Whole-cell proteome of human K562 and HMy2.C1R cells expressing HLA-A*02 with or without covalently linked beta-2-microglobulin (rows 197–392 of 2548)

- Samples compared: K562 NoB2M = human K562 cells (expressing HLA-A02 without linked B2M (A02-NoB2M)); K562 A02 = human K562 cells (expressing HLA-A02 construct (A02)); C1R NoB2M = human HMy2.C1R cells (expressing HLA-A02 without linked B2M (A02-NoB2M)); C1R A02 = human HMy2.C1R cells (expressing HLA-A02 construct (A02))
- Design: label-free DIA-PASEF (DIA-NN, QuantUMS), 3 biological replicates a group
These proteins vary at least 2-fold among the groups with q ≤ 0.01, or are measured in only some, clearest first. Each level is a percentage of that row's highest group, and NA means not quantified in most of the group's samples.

LZTFL1 (Leucine zipper transcription factor-like protein 1): K562 NoB2M = 83, K562 A02 = 100, C1R NoB2M = 25, C1R A02 = 19; ABHD16A (Phosphatidylserine lipase ABHD16A): K562 NoB2M = 100, K562 A02 = 97, C1R NoB2M = 17, C1R A02 = 18; YDJC (Carbohydrate deacetylase): K562 NoB2M = 75, K562 A02 = 100, C1R NoB2M = 20, C1R A02 = 17; CD82 (CD82 antigen): K562 NoB2M = 14, K562 A02 = 20, C1R NoB2M = 100, C1R A02 = 83; STING1 (Stimulator of interferon genes protein): K562 NoB2M = 74, K562 A02 = 100, C1R NoB2M = 17, C1R A02 = 20; EPM2AIP1 (EPM2A-interacting protein 1): K562 NoB2M = 100, K562 A02 = 76, C1R NoB2M = NA, C1R A02 = 8; TCAF1 (TRPM8 channel-associated factor 1): K562 NoB2M = 100, K562 A02 = 80, C1R NoB2M = 18, C1R A02 = 25; FLYWCH1 (FLYWCH-type zinc finger-containing protein 1): K562 NoB2M = 100, K562 A02 = 92, C1R NoB2M = 17, C1R A02 = 12; STX11 (Syntaxin-11): K562 NoB2M = 12, K562 A02 = 13, C1R NoB2M = 100, C1R A02 = 60; TNIP1 (TNFAIP3-interacting protein 1): K562 NoB2M = 22, K562 A02 = 19, C1R NoB2M = 98, C1R A02 = 100; CEP41 (Centrosomal protein of 41 kDa): K562 NoB2M = 19, K562 A02 = 20, C1R NoB2M = 100, C1R A02 = 99; CCNB1 (G2/mitotic-specific cyclin-B1): K562 NoB2M = 100, K562 A02 = 82, C1R NoB2M = 19, C1R A02 = 33; MOB3A (MOB kinase activator 3A): K562 NoB2M = 17, K562 A02 = 22, C1R NoB2M = 100, C1R A02 = 81; ITGB1 (Integrin beta-1): K562 NoB2M = 92, K562 A02 = 100, C1R NoB2M = 29, C1R A02 = 21; SSNA1 (Microtubule nucleation factor SSNA1): K562 NoB2M = 28, K562 A02 = 15, C1R NoB2M = 81, C1R A02 = 100; GTPBP2 (GTP-binding protein 2): K562 NoB2M = 100, K562 A02 = 74, C1R NoB2M = 17, C1R A02 = 20; ARHGAP17 (Rho GTPase-activating protein 17): K562 NoB2M = 23, K562 A02 = 23, C1R NoB2M = 100, C1R A02 = 96; FABP5 (Fatty acid-binding protein 5): K562 NoB2M = 19, K562 A02 = 21, C1R NoB2M = 100, C1R A02 = 99.
SRC (Proto-oncogene tyrosine-protein kinase Src): K562 NoB2M = 20, K562 A02 = 25, C1R NoB2M = 82, C1R A02 = 100; CDC42BPA (Serine/threonine-protein kinase MRCK alpha): K562 NoB2M = 96, K562 A02 = 100, C1R NoB2M = 25, C1R A02 = 19; KIAA0930 (Uncharacterized protein KIAA0930): K562 NoB2M = NA, K562 A02 = 10, C1R NoB2M = 91, C1R A02 = 100; WARS1 (Tryptophan--tRNA ligase, cytoplasmic): K562 NoB2M = 74, K562 A02 = 100, C1R NoB2M = 36, C1R A02 = 20; RILP (Rab-interacting lysosomal protein): K562 NoB2M = 100, K562 A02 = 99, C1R NoB2M = 15, C1R A02 = NA; ARHGEF18 (Rho guanine nucleotide exchange factor 18): K562 NoB2M = 21, K562 A02 = 23, C1R NoB2M = 100, C1R A02 = 87; CAPN2 (Calpain-2 catalytic subunit): K562 NoB2M = 84, K562 A02 = 100, C1R NoB2M = 15, C1R A02 = 21; ETV6 (Transcription factor ETV6): K562 NoB2M = 17, K562 A02 = 21, C1R NoB2M = 100, C1R A02 = 99; LRPAP1 (Alpha-2-macroglobulin receptor-associated protein): K562 NoB2M = 27, K562 A02 = 22, C1R NoB2M = 88, C1R A02 = 100; HEBP1 (Heme-binding protein 1): K562 NoB2M = 75, K562 A02 = 100, C1R NoB2M = 15, C1R A02 = 12; KIDINS220 (Kinase D-interacting substrate of 220 kDa): K562 NoB2M = 100, K562 A02 = 88, C1R NoB2M = 23, C1R A02 = 28; ANO10 (Anoctamin-10): K562 NoB2M = 97, K562 A02 = 100, C1R NoB2M = 27, C1R A02 = 21; MTHFR (Methylenetetrahydrofolate reductase (NADPH)): K562 NoB2M = 100, K562 A02 = 98, C1R NoB2M = 23, C1R A02 = 24; SACS (Sacsin): K562 NoB2M = 29, K562 A02 = 19, C1R NoB2M = 97, C1R A02 = 100; PON2 (Serum paraoxonase/arylesterase 2): K562 NoB2M = 17, K562 A02 = 22, C1R NoB2M = 100, C1R A02 = 87; IGF2BP1 (Insulin-like growth factor 2 mRNA-binding protein 1): K562 NoB2M = 99, K562 A02 = 100, C1R NoB2M = 22, C1R A02 = 23; ITGB3 (Integrin beta-3): K562 NoB2M = 7, K562 A02 = 11, C1R NoB2M = 100, C1R A02 = 82; ACADS (Short-chain specific acyl-CoA dehydrogenase, mitochondrial): K562 NoB2M = 77, K562 A02 = 100, C1R NoB2M = 23, C1R A02 = 22.
AKR1C3 (Aldo-keto reductase family 1 member C3): K562 NoB2M = 100, K562 A02 = 57, C1R NoB2M = 21, C1R A02 = 17; RRM1 (Ribonucleoside-diphosphate reductase large subunit): K562 NoB2M = 100, K562 A02 = 63, C1R NoB2M = 19, C1R A02 = 39; SERPINH1 (Serpin H1): K562 NoB2M = 100, K562 A02 = 86, C1R NoB2M = 19, C1R A02 = 17; MYADM (Myeloid-associated differentiation marker): K562 NoB2M = 58, K562 A02 = 100, C1R NoB2M = 11, C1R A02 = 8; DHRS1 (Dehydrogenase/reductase SDR family member 1): K562 NoB2M = 100, K562 A02 = 60, C1R NoB2M = 20, C1R A02 = 17; PICK1 (PRKCA-binding protein): K562 NoB2M = 100, K562 A02 = 88, C1R NoB2M = 18, C1R A02 = 20; CYTH3 (Cytohesin-3): K562 NoB2M = 17, K562 A02 = 25, C1R NoB2M = 100, C1R A02 = 76; CRKL (Crk-like protein): K562 NoB2M = 85, K562 A02 = 100, C1R NoB2M = 21, C1R A02 = 21; CD300A (CMRF35-like molecule 8): K562 NoB2M = NA, K562 A02 = 12, C1R NoB2M = 100, C1R A02 = 77; CNNM4 (Metal transporter CNNM4): K562 NoB2M = 18, K562 A02 = 21, C1R NoB2M = 100, C1R A02 = 90; AGPAT1 (1-acyl-sn-glycerol-3-phosphate acyltransferase alpha): K562 NoB2M = 100, K562 A02 = 97, C1R NoB2M = 14, C1R A02 = 14; SPATS2L (SPATS2-like protein): K562 NoB2M = 21, K562 A02 = 25, C1R NoB2M = 77, C1R A02 = 100; ABHD14B (Putative protein-lysine deacylase ABHD14B): K562 NoB2M = 79, K562 A02 = 100, C1R NoB2M = 32, C1R A02 = 23; TAP2 (Antigen peptide transporter 2): K562 NoB2M = 16, K562 A02 = 21, C1R NoB2M = 100, C1R A02 = 84; PTMS (Parathymosin): K562 NoB2M = 74, K562 A02 = 100, C1R NoB2M = 7, C1R A02 = 7; LIN28B (Protein lin-28 homolog B): K562 NoB2M = 99, K562 A02 = 100, C1R NoB2M = 23, C1R A02 = 23; GLMP (Glycosylated lysosomal membrane protein): K562 NoB2M = 100, K562 A02 = 66, C1R NoB2M = 8, C1R A02 = 11; STRIP2 (Striatin-interacting protein 2): K562 NoB2M = 94, K562 A02 = 100, C1R NoB2M = 21, C1R A02 = 18.
AGTRAP (Type-1 angiotensin II receptor-associated protein): K562 NoB2M = 100, K562 A02 = 100, C1R NoB2M = 18, C1R A02 = 20; LBH (Protein LBH): K562 NoB2M = 20, K562 A02 = 16, C1R NoB2M = 99, C1R A02 = 100; APOBR (Apolipoprotein B receptor): K562 NoB2M = 75, K562 A02 = 100, C1R NoB2M = NA, C1R A02 = 9; FCRLA (Fc receptor-like A): K562 NoB2M = NA, K562 A02 = 9, C1R NoB2M = 68, C1R A02 = 100; PLGRKT (Plasminogen receptor (KT)): K562 NoB2M = 14, K562 A02 = 11, C1R NoB2M = 87, C1R A02 = 100; CHLSN (Protein cholesin): K562 NoB2M = 24, K562 A02 = 20, C1R NoB2M = 100, C1R A02 = 90; SAMHD1 (Deoxynucleoside triphosphate triphosphohydrolase SAMHD1): K562 NoB2M = 27, K562 A02 = 22, C1R NoB2M = 97, C1R A02 = 100; TCAF2 (TRPM8 channel-associated factor 2): K562 NoB2M = 94, K562 A02 = 100, C1R NoB2M = 35, C1R A02 = 20; DNMBP (Dynamin-binding protein): K562 NoB2M = 21, K562 A02 = 22, C1R NoB2M = 100, C1R A02 = 93; DLGAP5 (Disks large-associated protein 5): K562 NoB2M = 100, K562 A02 = 84, C1R NoB2M = 24, C1R A02 = 45; IMPACT (Protein IMPACT): K562 NoB2M = 20, K562 A02 = 23, C1R NoB2M = 100, C1R A02 = 83; CYTH1 (Cytohesin-1): K562 NoB2M = 17, K562 A02 = 19, C1R NoB2M = 100, C1R A02 = 93; GLRX (Glutaredoxin-1): K562 NoB2M = 19, K562 A02 = 14, C1R NoB2M = 100, C1R A02 = 86; DNAJC12 (DnaJ homolog subfamily C member 12): K562 NoB2M = 83, K562 A02 = 100, C1R NoB2M = 15, C1R A02 = 25; ZNF217 (Zinc finger protein 217): K562 NoB2M = 27, K562 A02 = 21, C1R NoB2M = 80, C1R A02 = 100; SESN2 (Sestrin-2): K562 NoB2M = 100, K562 A02 = 100, C1R NoB2M = 28, C1R A02 = 24; SP140 (Nuclear body protein SP140): K562 NoB2M = 17, K562 A02 = 13, C1R NoB2M = 91, C1R A02 = 100; UROD (Uroporphyrinogen decarboxylase): K562 NoB2M = 100, K562 A02 = 85, C1R NoB2M = 24, C1R A02 = 23.
RAB8B (Ras-related protein Rab-8B): K562 NoB2M = 22, K562 A02 = 26, C1R NoB2M = 100, C1R A02 = 80; TMPPE (Transmembrane protein with metallophosphoesterase domain): K562 NoB2M = 87, K562 A02 = 100, C1R NoB2M = 20, C1R A02 = 17; CPLX1 (Complexin-1): K562 NoB2M = 19, K562 A02 = 11, C1R NoB2M = 100, C1R A02 = 61; RGS19 (Regulator of G-protein signaling 19): K562 NoB2M = 15, K562 A02 = 21, C1R NoB2M = 100, C1R A02 = 74; DPYSL2 (Dihydropyrimidinase-related protein 2): K562 NoB2M = 29, K562 A02 = 25, C1R NoB2M = 97, C1R A02 = 100; IKZF3 (Zinc finger protein Aiolos): K562 NoB2M = 25, K562 A02 = 20, C1R NoB2M = 90, C1R A02 = 100; MAN2A1 (Alpha-mannosidase 2): K562 NoB2M = 26, K562 A02 = 23, C1R NoB2M = 100, C1R A02 = 88; ATP2A1 (Sarcoplasmic/endoplasmic reticulum calcium ATPase 1): K562 NoB2M = 56, K562 A02 = 100, C1R NoB2M = 19, C1R A02 = 18; BRI3BP (BRI3-binding protein): K562 NoB2M = 19, K562 A02 = 15, C1R NoB2M = 97, C1R A02 = 100; SNAP29 (Synaptosomal-associated protein 29): K562 NoB2M = 100, K562 A02 = 91, C1R NoB2M = 22, C1R A02 = 23; UNG (Uracil-DNA glycosylase): K562 NoB2M = 26, K562 A02 = 17, C1R NoB2M = 93, C1R A02 = 100; FADS1 (Acyl-CoA (8-3)-desaturase): K562 NoB2M = 100, K562 A02 = 78, C1R NoB2M = 17, C1R A02 = 26; PFKM (ATP-dependent 6-phosphofructokinase, muscle type): K562 NoB2M = 24, K562 A02 = 24, C1R NoB2M = 97, C1R A02 = 100; GALC (Galactocerebrosidase): K562 NoB2M = 51, K562 A02 = 100, C1R NoB2M = 27, C1R A02 = 20; TPMT (Thiopurine S-methyltransferase): K562 NoB2M = 100, K562 A02 = 100, C1R NoB2M = 23, C1R A02 = 24; ATP23 (Mitochondrial inner membrane protease ATP23 homolog): K562 NoB2M = 96, K562 A02 = 100, C1R NoB2M = 17, C1R A02 = 9; CD44 (CD44 antigen): K562 NoB2M = 20, K562 A02 = 48, C1R NoB2M = 89, C1R A02 = 100; PSRC1 (Proline/serine-rich coiled-coil protein 1): K562 NoB2M = 100, K562 A02 = 94, C1R NoB2M = 15, C1R A02 = 25.
RFX5 (DNA-binding protein RFX5): K562 NoB2M = 23, K562 A02 = 27, C1R NoB2M = 100, C1R A02 = 73; CD80 (T-lymphocyte activation antigen CD80): K562 NoB2M = 16, K562 A02 = 31, C1R NoB2M = 100, C1R A02 = 71; TK1 (Thymidine kinase, cytosolic): K562 NoB2M = 100, K562 A02 = 99, C1R NoB2M = 21, C1R A02 = 38; MLKL (Mixed lineage kinase domain-like protein): K562 NoB2M = 25, K562 A02 = 35, C1R NoB2M = 97, C1R A02 = 100; LGALS9 (Galectin-9): K562 NoB2M = 14, K562 A02 = 13, C1R NoB2M = 100, C1R A02 = 71; FHL2 (Four and a half LIM domains protein 2): K562 NoB2M = 100, K562 A02 = 88, C1R NoB2M = 16, C1R A02 = 15; SLC43A1 (Large neutral amino acids transporter small subunit 3): K562 NoB2M = 100, K562 A02 = 98, C1R NoB2M = 26, C1R A02 = 17; PDE6D (Retinal rod rhodopsin-sensitive cGMP 3',5'-cyclic phosphodiesterase subunit delta): K562 NoB2M = 23, K562 A02 = 20, C1R NoB2M = 91, C1R A02 = 100; PLIN2 (Perilipin-2): K562 NoB2M = 65, K562 A02 = 100, C1R NoB2M = 30, C1R A02 = 22; POLD4 (DNA polymerase delta subunit 4): K562 NoB2M = 15, K562 A02 = 16, C1R NoB2M = 100, C1R A02 = 83; TPX2 (Targeting protein for Xklp2): K562 NoB2M = 100, K562 A02 = 85, C1R NoB2M = 22, C1R A02 = 38; CDKAL1 (Threonylcarbamoyladenosine tRNA methylthiotransferase): K562 NoB2M = 100, K562 A02 = 75, C1R NoB2M = 20, C1R A02 = 25; ME2 (NAD-dependent malic enzyme, mitochondrial): K562 NoB2M = 26, K562 A02 = 26, C1R NoB2M = 100, C1R A02 = 97; CCDC71L (Coiled-coil domain-containing protein 71L): K562 NoB2M = 82, K562 A02 = 100, C1R NoB2M = 19, C1R A02 = 16; YOD1 (Ubiquitin thioesterase OTU1): K562 NoB2M = 100, K562 A02 = 87, C1R NoB2M = 22, C1R A02 = 23; SLC31A1 (High affinity copper uptake protein 1): K562 NoB2M = 62, K562 A02 = 100, C1R NoB2M = 15, C1R A02 = 28; KIF3A (Kinesin-like protein KIF3A): K562 NoB2M = 25, K562 A02 = 28, C1R NoB2M = 100, C1R A02 = 79; PTPN22 (Tyrosine-protein phosphatase non-receptor type 22): K562 NoB2M = NA, K562 A02 = 13, C1R NoB2M = 90, C1R A02 = 100.
UBE2E1 (Ubiquitin-conjugating enzyme E2 E1): K562 NoB2M = 100, K562 A02 = 82, C1R NoB2M = 8, C1R A02 = 38; ABHD5 (1-acylglycerol-3-phosphate O-acyltransferase ABHD5): K562 NoB2M = 86, K562 A02 = 100, C1R NoB2M = NA, C1R A02 = 9; TRIB3 (Tribbles homolog 3): K562 NoB2M = 100, K562 A02 = 98, C1R NoB2M = 26, C1R A02 = 21; MAPT (Microtubule-associated protein tau): K562 NoB2M = 16, K562 A02 = 33, C1R NoB2M = 100, C1R A02 = 66; MVB12A (Multivesicular body subunit 12A): K562 NoB2M = 86, K562 A02 = 100, C1R NoB2M = 23, C1R A02 = 25; S100A13 (Protein S100-A13): K562 NoB2M = 62, K562 A02 = 100, C1R NoB2M = 20, C1R A02 = 19; TAPBP (Tapasin): K562 NoB2M = 21, K562 A02 = 28, C1R NoB2M = 100, C1R A02 = 84; PRKAR2B (cAMP-dependent protein kinase type II-beta regulatory subunit): K562 NoB2M = 100, K562 A02 = 86, C1R NoB2M = 21, C1R A02 = 28; PXN (Paxillin): K562 NoB2M = 78, K562 A02 = 100, C1R NoB2M = 32, C1R A02 = 26; C4orf33 (UPF0462 protein C4orf33): K562 NoB2M = 87, K562 A02 = 100, C1R NoB2M = 17, C1R A02 = 15; NR3C1 (Glucocorticoid receptor): K562 NoB2M = 23, K562 A02 = 26, C1R NoB2M = 100, C1R A02 = 72; CBR1 (Carbonyl reductase [NADPH] 1): K562 NoB2M = 24, K562 A02 = 25, C1R NoB2M = 98, C1R A02 = 100; RCN1 (Reticulocalbin-1): K562 NoB2M = 23, K562 A02 = 36, C1R NoB2M = 100, C1R A02 = 68; MYH10 (Myosin-10): K562 NoB2M = 100, K562 A02 = 95, C1R NoB2M = 32, C1R A02 = 27; ARHGEF6 (Rho guanine nucleotide exchange factor 6): K562 NoB2M = 35, K562 A02 = 100, C1R NoB2M = 12, C1R A02 = NA; DOCK11 (Dedicator of cytokinesis protein 11): K562 NoB2M = 88, K562 A02 = 100, C1R NoB2M = 36, C1R A02 = 27; ACAD11 (Acyl-CoA dehydrogenase family member 11): K562 NoB2M = 12, K562 A02 = 18, C1R NoB2M = 93, C1R A02 = 100; BLTP3A (Bridge-like lipid transfer protein family member 3A): K562 NoB2M = 100, K562 A02 = 94, C1R NoB2M = 21, C1R A02 = 19.
IGSF8 (Immunoglobulin superfamily member 8): K562 NoB2M = 18, K562 A02 = 28, C1R NoB2M = 100, C1R A02 = 96; ISG15 (Ubiquitin-like protein ISG15): K562 NoB2M = 22, K562 A02 = 21, C1R NoB2M = 86, C1R A02 = 100; TAPBPL (Tapasin-related protein): K562 NoB2M = 11, K562 A02 = 10, C1R NoB2M = 100, C1R A02 = 95; HLA-B (HLA class I histocompatibility antigen, B alpha chain): K562 NoB2M = 100, K562 A02 = 24, C1R NoB2M = 25, C1R A02 = 18; NUDT3 (Diphosphoinositol polyphosphate phosphohydrolase 1): K562 NoB2M = 85, K562 A02 = 100, C1R NoB2M = 21, C1R A02 = 20; SLC1A4 (Neutral amino acid transporter A): K562 NoB2M = 29, K562 A02 = 22, C1R NoB2M = 100, C1R A02 = 83; SRGN (Serglycin): K562 NoB2M = 15, K562 A02 = 14, C1R NoB2M = 77, C1R A02 = 100; RIF1 (Telomere-associated protein RIF1): K562 NoB2M = 100, K562 A02 = 63, C1R NoB2M = 26, C1R A02 = 41; TMEM41B (Transmembrane protein 41B): K562 NoB2M = 100, K562 A02 = 91, C1R NoB2M = 35, C1R A02 = 18; GYG1 (Glycogenin-1): K562 NoB2M = 33, K562 A02 = 19, C1R NoB2M = 91, C1R A02 = 100; EPN2 (Epsin-2): K562 NoB2M = 69, K562 A02 = 100, C1R NoB2M = 22, C1R A02 = 15; SEPTIN6 (Septin-6): K562 NoB2M = 24, K562 A02 = 25, C1R NoB2M = 100, C1R A02 = 82; TROAP (Tastin): K562 NoB2M = 100, K562 A02 = 94, C1R NoB2M = 20, C1R A02 = 27; AVEN (Cell death regulator Aven): K562 NoB2M = 26, K562 A02 = 20, C1R NoB2M = 91, C1R A02 = 100; SLC35F6 (Solute carrier family 35 member F6): K562 NoB2M = 88, K562 A02 = 100, C1R NoB2M = 27, C1R A02 = 25; PITPNM1 (Membrane-associated phosphatidylinositol transfer protein 1): K562 NoB2M = 20, K562 A02 = 28, C1R NoB2M = 100, C1R A02 = 54; ADGRE5 (Adhesion G protein-coupled receptor E5): K562 NoB2M = 23, K562 A02 = 27, C1R NoB2M = 98, C1R A02 = 100; LPCAT4 (Lysophospholipid acyltransferase LPCAT4): K562 NoB2M = 25, K562 A02 = 31, C1R NoB2M = 100, C1R A02 = 85.
ST6GAL1 (Beta-galactoside alpha-2,6-sialyltransferase 1): K562 NoB2M = 29, K562 A02 = 21, C1R NoB2M = 100, C1R A02 = 73; TACC3 (Transforming acidic coiled-coil-containing protein 3): K562 NoB2M = 100, K562 A02 = 95, C1R NoB2M = 23, C1R A02 = 37; PHGDH (D-3-phosphoglycerate dehydrogenase): K562 NoB2M = 53, K562 A02 = 100, C1R NoB2M = 31, C1R A02 = 21; ALDH1L2 (Mitochondrial 10-formyltetrahydrofolate dehydrogenase): K562 NoB2M = 66, K562 A02 = 100, C1R NoB2M = 44, C1R A02 = 24; SIK3 (Serine/threonine-protein kinase SIK3): K562 NoB2M = 29, K562 A02 = 21, C1R NoB2M = 97, C1R A02 = 100; SLC44A2 (Choline transporter-like protein 2): K562 NoB2M = 20, K562 A02 = 26, C1R NoB2M = 100, C1R A02 = 50; SIGMAR1 (Sigma non-opioid intracellular receptor 1): K562 NoB2M = 22, K562 A02 = 26, C1R NoB2M = 100, C1R A02 = 94; RNF213 (E3 ubiquitin-protein ligase RNF213): K562 NoB2M = 28, K562 A02 = 35, C1R NoB2M = 100, C1R A02 = 99; GTSF1 (Gametocyte-specific factor 1): K562 NoB2M = 100, K562 A02 = 95, C1R NoB2M = 21, C1R A02 = 26; BACC1 (BPTF-associated chromatin complex component 1): K562 NoB2M = 21, K562 A02 = 26, C1R NoB2M = 100, C1R A02 = 89; PICALM (Phosphatidylinositol-binding clathrin assembly protein): K562 NoB2M = 100, K562 A02 = 97, C1R NoB2M = 28, C1R A02 = 27; CLPTM1 (Putative lipid scramblase CLPTM1): K562 NoB2M = 43, K562 A02 = 23, C1R NoB2M = 72, C1R A02 = 100; LMF1 (Lipase maturation factor 1): K562 NoB2M = 14, K562 A02 = 15, C1R NoB2M = 100, C1R A02 = 72; HPCAL1 (Hippocalcin-like protein 1): K562 NoB2M = 64, K562 A02 = 100, C1R NoB2M = 28, C1R A02 = 24; TMEM131L (Transmembrane protein 131-like): K562 NoB2M = 30, K562 A02 = 18, C1R NoB2M = 87, C1R A02 = 100; INPP5F (Phosphatidylinositide phosphatase SAC2): K562 NoB2M = 24, K562 A02 = 25, C1R NoB2M = 100, C1R A02 = 62; CYLD (Ubiquitin carboxyl-terminal hydrolase CYLD): K562 NoB2M = 14, K562 A02 = 16, C1R NoB2M = 100, C1R A02 = 66; SH2D3C (SH2 domain-containing protein 3C): K562 NoB2M = NA, K562 A02 = 15, C1R NoB2M = 100, C1R A02 = 67.
PDLIM1 (PDZ and LIM domain protein 1): K562 NoB2M = 22, K562 A02 = 26, C1R NoB2M = 98, C1R A02 = 100; VPS13C (Intermembrane lipid transfer protein VPS13C): K562 NoB2M = 30, K562 A02 = 29, C1R NoB2M = 100, C1R A02 = 86; SP110 (Sp110 nuclear body protein): K562 NoB2M = 11, K562 A02 = 13, C1R NoB2M = 86, C1R A02 = 100; SLC25A22 (Mitochondrial glutamate carrier 1): K562 NoB2M = 79, K562 A02 = 100, C1R NoB2M = 20, C1R A02 = 20; ASB7 (Ankyrin repeat and SOCS box protein 7): K562 NoB2M = 19, K562 A02 = 15, C1R NoB2M = 100, C1R A02 = 83; RDH10 (Retinol dehydrogenase 10): K562 NoB2M = 90, K562 A02 = 100, C1R NoB2M = 19, C1R A02 = NA; PLS3 (Plastin-3): K562 NoB2M = 20, K562 A02 = 19, C1R NoB2M = 97, C1R A02 = 100; HMMR (Hyaluronan mediated motility receptor): K562 NoB2M = 100, K562 A02 = 83, C1R NoB2M = 24, C1R A02 = 33; PDLIM5 (PDZ and LIM domain protein 5): K562 NoB2M = 100, K562 A02 = 90, C1R NoB2M = 28, C1R A02 = 38; GALE (UDP-glucose 4-epimerase): K562 NoB2M = 69, K562 A02 = 100, C1R NoB2M = 30, C1R A02 = 23; TECPR1 (Tectonin beta-propeller repeat-containing protein 1): K562 NoB2M = 35, K562 A02 = 23, C1R NoB2M = 100, C1R A02 = 71; CORO1B (Coronin-1B): K562 NoB2M = 75, K562 A02 = 100, C1R NoB2M = 22, C1R A02 = 20; FGF2 (Fibroblast growth factor 2): K562 NoB2M = 88, K562 A02 = 100, C1R NoB2M = 18, C1R A02 = 28; IQGAP3 (Ras GTPase-activating-like protein IQGAP3): K562 NoB2M = 100, K562 A02 = 88, C1R NoB2M = 20, C1R A02 = 30; ERO1B (ERO1-like protein beta): K562 NoB2M = 21, K562 A02 = 32, C1R NoB2M = 100, C1R A02 = 96; RANBP9 (Ran-binding protein 9): K562 NoB2M = 100, K562 A02 = 97, C1R NoB2M = 28, C1R A02 = 29; RBL2 (Retinoblastoma-like protein 2): K562 NoB2M = 20, K562 A02 = 28, C1R NoB2M = 100, C1R A02 = 75; BNIP3L (BCL2/adenovirus E1B 19 kDa protein-interacting protein 3-like): K562 NoB2M = 37, K562 A02 = 100, C1R NoB2M = 15, C1R A02 = 16.
STAT1 (Signal transducer and activator of transcription 1-alpha/beta): K562 NoB2M = 26, K562 A02 = 26, C1R NoB2M = 96, C1R A02 = 100; RNASET2 (Ribonuclease T2): K562 NoB2M = 49, K562 A02 = 100, C1R NoB2M = 27, C1R A02 = 25; MELTF (Melanotransferrin): K562 NoB2M = 20, K562 A02 = 29, C1R NoB2M = 100, C1R A02 = 56; G6PD (Glucose-6-phosphate 1-dehydrogenase): K562 NoB2M = 100, K562 A02 = 98, C1R NoB2M = 31, C1R A02 = 30; MYL6 (Myosin light polypeptide 6): K562 NoB2M = 23, K562 A02 = 34, C1R NoB2M = 100, C1R A02 = 84; FHIP2A (FHF complex subunit HOOK interacting protein 2A): K562 NoB2M = 23, K562 A02 = 20, C1R NoB2M = 100, C1R A02 = 77; RGS3 (Regulator of G-protein signaling 3): K562 NoB2M = 20, K562 A02 = 30, C1R NoB2M = 100, C1R A02 = 81; TBCEL (Tubulin-specific chaperone cofactor E-like protein): K562 NoB2M = 23, K562 A02 = 25, C1R NoB2M = 100, C1R A02 = 88; ITPR2 (Inositol 1,4,5-trisphosphate-gated calcium channel ITPR2): K562 NoB2M = 14, K562 A02 = 25, C1R NoB2M = 100, C1R A02 = 79; PPCS (Phosphopantothenate--cysteine ligase): K562 NoB2M = 20, K562 A02 = 31, C1R NoB2M = 100, C1R A02 = 75; ZGPAT (Zinc finger CCCH-type with G patch domain-containing protein): K562 NoB2M = 32, K562 A02 = 24, C1R NoB2M = 99, C1R A02 = 100; CRAT (Carnitine O-acetyltransferase): K562 NoB2M = 60, K562 A02 = 100, C1R NoB2M = 41, C1R A02 = 25; L3HYPDH (Trans-3-hydroxy-L-proline dehydratase): K562 NoB2M = 97, K562 A02 = 100, C1R NoB2M = 21, C1R A02 = 22; FAM114A1 (Protein NOXP20): K562 NoB2M = 62, K562 A02 = 100, C1R NoB2M = 19, C1R A02 = 9; DPP7 (Dipeptidyl peptidase 2): K562 NoB2M = 61, K562 A02 = 100, C1R NoB2M = 32, C1R A02 = 22; PFKFB4 (6-phosphofructo-2-kinase/fructose-2,6-bisphosphatase 4): K562 NoB2M = 54, K562 A02 = 100, C1R NoB2M = 20, C1R A02 = 18.